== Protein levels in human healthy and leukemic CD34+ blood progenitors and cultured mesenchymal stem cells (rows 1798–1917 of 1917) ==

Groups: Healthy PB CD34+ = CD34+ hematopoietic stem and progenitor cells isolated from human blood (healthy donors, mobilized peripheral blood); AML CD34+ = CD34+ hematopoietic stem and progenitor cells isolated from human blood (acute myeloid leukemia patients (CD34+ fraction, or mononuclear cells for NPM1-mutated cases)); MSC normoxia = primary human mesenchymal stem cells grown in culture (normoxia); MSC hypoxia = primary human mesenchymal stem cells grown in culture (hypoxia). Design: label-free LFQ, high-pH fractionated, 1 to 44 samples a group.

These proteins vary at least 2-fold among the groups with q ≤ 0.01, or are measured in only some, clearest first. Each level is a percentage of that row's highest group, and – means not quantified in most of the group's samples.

ELP2: Healthy PB CD34+ = 49, AML CD34+ = 41, MSC normoxia = 73, MSC hypoxia = 100; MMS19: Healthy PB CD34+ = 63, AML CD34+ = 46, MSC normoxia = 100, MSC hypoxia = 96; GTF2B: Healthy PB CD34+ = 95, AML CD34+ = 100, MSC normoxia = 43, MSC hypoxia = 64; GANAB: Healthy PB CD34+ = 48, AML CD34+ = 48, MSC normoxia = 79, MSC hypoxia = 100; BRD2: Healthy PB CD34+ = 85, AML CD34+ = 100, MSC normoxia = 40, MSC hypoxia = 71; TRIR: Healthy PB CD34+ = 80, AML CD34+ = 100, MSC normoxia = 46, MSC hypoxia = 83; PPWD1: Healthy PB CD34+ = 100, AML CD34+ = 91, MSC normoxia = 41, MSC hypoxia = 57; SF1: Healthy PB CD34+ = 79, AML CD34+ = 100, MSC normoxia = 49, MSC hypoxia = 59; EFL1: Healthy PB CD34+ = 49, AML CD34+ = 50, MSC normoxia = 86, MSC hypoxia = 100; MRGBP: Healthy PB CD34+ = 93, AML CD34+ = 100, MSC normoxia = 39, MSC hypoxia = 48; TRMT6: Healthy PB CD34+ = 77, AML CD34+ = 100, MSC normoxia = 62, MSC hypoxia = 43.
MAP2K4: Healthy PB CD34+ = 77, AML CD34+ = 45, MSC normoxia = 75, MSC hypoxia = 100; CWF19L1: Healthy PB CD34+ = 100, AML CD34+ = 96, MSC normoxia = 43, MSC hypoxia = 48; HNRNPU: Healthy PB CD34+ = 85, AML CD34+ = 100, MSC normoxia = 50, MSC hypoxia = 57; PFDN4: Healthy PB CD34+ = 58, AML CD34+ = 43, MSC normoxia = 100, MSC hypoxia = 90; MED22: Healthy PB CD34+ = 77, AML CD34+ = 100, MSC normoxia = 43, MSC hypoxia = 74; RPRD1A: Healthy PB CD34+ = 100, AML CD34+ = 88, MSC normoxia = 44, MSC hypoxia = 41; MFAP1: Healthy PB CD34+ = 75, AML CD34+ = 100, MSC normoxia = 57, MSC hypoxia = 50; WDCP: Healthy PB CD34+ = 100, AML CD34+ = 47, MSC normoxia = 79, MSC hypoxia = 40; CLASP1: Healthy PB CD34+ = 51, AML CD34+ = 42, MSC normoxia = 81, MSC hypoxia = 100; RBM5: Healthy PB CD34+ = 81, AML CD34+ = 100, MSC normoxia = 52, MSC hypoxia = 48; ZNF622: Healthy PB CD34+ = 46, AML CD34+ = 67, MSC normoxia = 100, MSC hypoxia = 74.
RBM22: Healthy PB CD34+ = 74, AML CD34+ = 100, MSC normoxia = 43, MSC hypoxia = 68; NCL: Healthy PB CD34+ = 81, AML CD34+ = 100, MSC normoxia = 47, MSC hypoxia = 59; ZFP36L1: Healthy PB CD34+ = –, AML CD34+ = –, MSC normoxia = 100, MSC hypoxia = 45; ATXN7: Healthy PB CD34+ = 43, AML CD34+ = 74, MSC normoxia = 100, MSC hypoxia = –; FAM120B: Healthy PB CD34+ = 100, AML CD34+ = 46, MSC normoxia = 94, MSC hypoxia = 71; AKAP8L: Healthy PB CD34+ = 80, AML CD34+ = 100, MSC normoxia = 45, MSC hypoxia = 50; PSMD14: Healthy PB CD34+ = 55, AML CD34+ = 47, MSC normoxia = 100, MSC hypoxia = 86; POLR1A: Healthy PB CD34+ = 75, AML CD34+ = 100, MSC normoxia = 47, MSC hypoxia = 42; TRIT1: Healthy PB CD34+ = 100, AML CD34+ = 41, MSC normoxia = 63, MSC hypoxia = 60; IARS2: Healthy PB CD34+ = 98, AML CD34+ = 100, MSC normoxia = 51, MSC hypoxia = 43; SAMM50: Healthy PB CD34+ = 78, AML CD34+ = 100, MSC normoxia = 43, MSC hypoxia = 55.
PITPNB: Healthy PB CD34+ = 56, AML CD34+ = 42, MSC normoxia = 91, MSC hypoxia = 100; CSTF3: Healthy PB CD34+ = 99, AML CD34+ = 100, MSC normoxia = 46, MSC hypoxia = 70; WDR11: Healthy PB CD34+ = 48, AML CD34+ = 46, MSC normoxia = 100, MSC hypoxia = 76; DHX33: Healthy PB CD34+ = 59, AML CD34+ = 100, MSC normoxia = 47, MSC hypoxia = 42; TPM3: Healthy PB CD34+ = 49, AML CD34+ = 64, MSC normoxia = 100, MSC hypoxia = 97; ZCCHC9: Healthy PB CD34+ = 52, AML CD34+ = 100, MSC normoxia = 59, MSC hypoxia = 49; RPS5: Healthy PB CD34+ = 45, AML CD34+ = 49, MSC normoxia = 78, MSC hypoxia = 100; FNBP4: Healthy PB CD34+ = 83, AML CD34+ = 100, MSC normoxia = 57, MSC hypoxia = 43; DNAJA3: Healthy PB CD34+ = 100, AML CD34+ = 98, MSC normoxia = 58, MSC hypoxia = 44; NUP42: Healthy PB CD34+ = 82, AML CD34+ = 100, MSC normoxia = 42, MSC hypoxia = 76; EWSR1: Healthy PB CD34+ = 84, AML CD34+ = 100, MSC normoxia = 45, MSC hypoxia = 70.
TNPO2: Healthy PB CD34+ = 81, AML CD34+ = 46, MSC normoxia = 100, MSC hypoxia = 84; XRN1: Healthy PB CD34+ = 65, AML CD34+ = 48, MSC normoxia = 96, MSC hypoxia = 100; TIMP3: Healthy PB CD34+ = –, AML CD34+ = –, MSC normoxia = 100, MSC hypoxia = 47; CCAR2: Healthy PB CD34+ = 92, AML CD34+ = 100, MSC normoxia = 49, MSC hypoxia = 51; EEFSEC: Healthy PB CD34+ = 100, AML CD34+ = 64, MSC normoxia = 45, MSC hypoxia = 71; SDHA: Healthy PB CD34+ = 93, AML CD34+ = 100, MSC normoxia = 60, MSC hypoxia = 44; TLK2: Healthy PB CD34+ = 81, AML CD34+ = 100, MSC normoxia = 48, MSC hypoxia = 57; SLC25A3: Healthy PB CD34+ = 86, AML CD34+ = 100, MSC normoxia = 59, MSC hypoxia = 46; NEDD8: Healthy PB CD34+ = 50, AML CD34+ = 42, MSC normoxia = 85, MSC hypoxia = 100; N4BP2L2: Healthy PB CD34+ = 42, AML CD34+ = 100, MSC normoxia = –, MSC hypoxia = –; BTF3: Healthy PB CD34+ = 44, AML CD34+ = 42, MSC normoxia = 100, MSC hypoxia = 68.
SZRD1: Healthy PB CD34+ = 68, AML CD34+ = 46, MSC normoxia = 100, MSC hypoxia = 81; USP8: Healthy PB CD34+ = 65, AML CD34+ = 49, MSC normoxia = 100, MSC hypoxia = 91; FUBP1: Healthy PB CD34+ = 91, AML CD34+ = 100, MSC normoxia = 49, MSC hypoxia = 75; MTPN: Healthy PB CD34+ = 98, AML CD34+ = 47, MSC normoxia = 100, MSC hypoxia = 94; RPL23: Healthy PB CD34+ = 42, AML CD34+ = 58, MSC normoxia = 100, MSC hypoxia = 86; TMOD3: Healthy PB CD34+ = 43, AML CD34+ = 47, MSC normoxia = 68, MSC hypoxia = 100; BROX: Healthy PB CD34+ = 100, AML CD34+ = 60, MSC normoxia = 46, MSC hypoxia = 79; SRSF6: Healthy PB CD34+ = 47, AML CD34+ = 100, MSC normoxia = 62, MSC hypoxia = 45; SPAST: Healthy PB CD34+ = 79, AML CD34+ = 100, MSC normoxia = 48, MSC hypoxia = 50; TRMT11: Healthy PB CD34+ = 100, AML CD34+ = 43, MSC normoxia = 94, MSC hypoxia = 70; RELA: Healthy PB CD34+ = 43, AML CD34+ = 50, MSC normoxia = 100, MSC hypoxia = 95.
TRAFD1: Healthy PB CD34+ = 84, AML CD34+ = 46, MSC normoxia = 100, MSC hypoxia = 73; NACA: Healthy PB CD34+ = 65, AML CD34+ = 46, MSC normoxia = 100, MSC hypoxia = 83; RPL18: Healthy PB CD34+ = 67, AML CD34+ = 48, MSC normoxia = 100, MSC hypoxia = 75; NELFA: Healthy PB CD34+ = 92, AML CD34+ = 100, MSC normoxia = 45, MSC hypoxia = 56; PPP5C: Healthy PB CD34+ = 55, AML CD34+ = 47, MSC normoxia = 100, MSC hypoxia = 78; PMS1: Healthy PB CD34+ = 100, AML CD34+ = 47, MSC normoxia = 76, MSC hypoxia = 61; U2AF2: Healthy PB CD34+ = 79, AML CD34+ = 100, MSC normoxia = 50, MSC hypoxia = 63; EIF3E: Healthy PB CD34+ = 51, AML CD34+ = 44, MSC normoxia = 72, MSC hypoxia = 100; CKAP5: Healthy PB CD34+ = 51, AML CD34+ = 50, MSC normoxia = 100, MSC hypoxia = 100; EIF3D: Healthy PB CD34+ = 48, AML CD34+ = 48, MSC normoxia = 100, MSC hypoxia = 80; SMIM20: Healthy PB CD34+ = 53, AML CD34+ = 100, MSC normoxia = 49, MSC hypoxia = 75.
DDX56: Healthy PB CD34+ = 48, AML CD34+ = 100, MSC normoxia = 83, MSC hypoxia = 88; NOP9: Healthy PB CD34+ = 79, AML CD34+ = 100, MSC normoxia = 48, MSC hypoxia = 55; PRPF19: Healthy PB CD34+ = 100, AML CD34+ = 95, MSC normoxia = 48, MSC hypoxia = 73; ZNF324: Healthy PB CD34+ = 49, AML CD34+ = 100, MSC normoxia = –, MSC hypoxia = 66; RNF113A: Healthy PB CD34+ = 77, AML CD34+ = 100, MSC normoxia = 52, MSC hypoxia = 50; COPS6: Healthy PB CD34+ = 69, AML CD34+ = 49, MSC normoxia = 57, MSC hypoxia = 100; EPC1: Healthy PB CD34+ = 76, AML CD34+ = 100, MSC normoxia = –, MSC hypoxia = 44; POLR3F: Healthy PB CD34+ = 68, AML CD34+ = 100, MSC normoxia = 44, MSC hypoxia = 55; ZNF70: Healthy PB CD34+ = 45, AML CD34+ = 100, MSC normoxia = –, MSC hypoxia = 59; ZNF592: Healthy PB CD34+ = 82, AML CD34+ = 100, MSC normoxia = 46, MSC hypoxia = 57; RPL12: Healthy PB CD34+ = 54, AML CD34+ = 48, MSC normoxia = 94, MSC hypoxia = 100.
ARMC8: Healthy PB CD34+ = 78, AML CD34+ = 100, MSC normoxia = 48, MSC hypoxia = 62; RPL6: Healthy PB CD34+ = 53, AML CD34+ = 50, MSC normoxia = 93, MSC hypoxia = 100; BUD13: Healthy PB CD34+ = 67, AML CD34+ = 100, MSC normoxia = 47, MSC hypoxia = 57; UBE2I: Healthy PB CD34+ = 69, AML CD34+ = 100, MSC normoxia = 47, MSC hypoxia = 85; KPNA4: Healthy PB CD34+ = 55, AML CD34+ = 45, MSC normoxia = 100, MSC hypoxia = 100; UGGT1: Healthy PB CD34+ = 47, AML CD34+ = 56, MSC normoxia = 89, MSC hypoxia = 100; ANKRD17: Healthy PB CD34+ = 48, AML CD34+ = 55, MSC normoxia = 100, MSC hypoxia = 94; ZRANB2: Healthy PB CD34+ = 69, AML CD34+ = 100, MSC normoxia = 47, MSC hypoxia = 91; KDM2A: Healthy PB CD34+ = 88, AML CD34+ = 100, MSC normoxia = 49, MSC hypoxia = 57; TRIM41: Healthy PB CD34+ = 52, AML CD34+ = 100, MSC normoxia = 48, MSC hypoxia = 93; C2CD5: Healthy PB CD34+ = 100, AML CD34+ = 53, MSC normoxia = 47, MSC hypoxia = 47.
CAMK1: Healthy PB CD34+ = 49, AML CD34+ = –, MSC normoxia = 100, MSC hypoxia = 63; ANKFY1: Healthy PB CD34+ = 66, AML CD34+ = 46, MSC normoxia = 100, MSC hypoxia = 73; INTS13: Healthy PB CD34+ = 90, AML CD34+ = 100, MSC normoxia = 49, MSC hypoxia = 68; ABHD12: Healthy PB CD34+ = 49, AML CD34+ = 79, MSC normoxia = 52, MSC hypoxia = 100; NUP107: Healthy PB CD34+ = 46, AML CD34+ = 83, MSC normoxia = 100, MSC hypoxia = 56; RRP8: Healthy PB CD34+ = 68, AML CD34+ = 100, MSC normoxia = 75, MSC hypoxia = 49; RILPL1: Healthy PB CD34+ = –, AML CD34+ = –, MSC normoxia = 100, MSC hypoxia = 49; ZFP90: Healthy PB CD34+ = 92, AML CD34+ = 50, MSC normoxia = –, MSC hypoxia = 100; PUM1: Healthy PB CD34+ = 49, AML CD34+ = 48, MSC normoxia = 100, MSC hypoxia = 85; PHF12: Healthy PB CD34+ = 86, AML CD34+ = 100, MSC normoxia = 48, MSC hypoxia = 51; RAP1GDS1: Healthy PB CD34+ = 56, AML CD34+ = 48, MSC normoxia = 100, MSC hypoxia = 78.
RTF1: Healthy PB CD34+ = 84, AML CD34+ = 100, MSC normoxia = 48, MSC hypoxia = 50; SRP68: Healthy PB CD34+ = 50, AML CD34+ = 55, MSC normoxia = 96, MSC hypoxia = 100; ATP5F1C: Healthy PB CD34+ = 100, AML CD34+ = 100, MSC normoxia = 48, MSC hypoxia = 51; ASCC3: Healthy PB CD34+ = 61, AML CD34+ = 49, MSC normoxia = 100, MSC hypoxia = 89; IPO8: Healthy PB CD34+ = 81, AML CD34+ = 50, MSC normoxia = 70, MSC hypoxia = 100; ECPAS: Healthy PB CD34+ = 68, AML CD34+ = 49, MSC normoxia = 88, MSC hypoxia = 100; ACTL6A: Healthy PB CD34+ = 84, AML CD34+ = 100, MSC normoxia = 56, MSC hypoxia = 48; EIF3A: Healthy PB CD34+ = 50, AML CD34+ = 49, MSC normoxia = 100, MSC hypoxia = 76; DNAJC8: Healthy PB CD34+ = 81, AML CD34+ = 100, MSC normoxia = 49, MSC hypoxia = 59; DNAJC2: Healthy PB CD34+ = 71, AML CD34+ = 50, MSC normoxia = 100, MSC hypoxia = 52.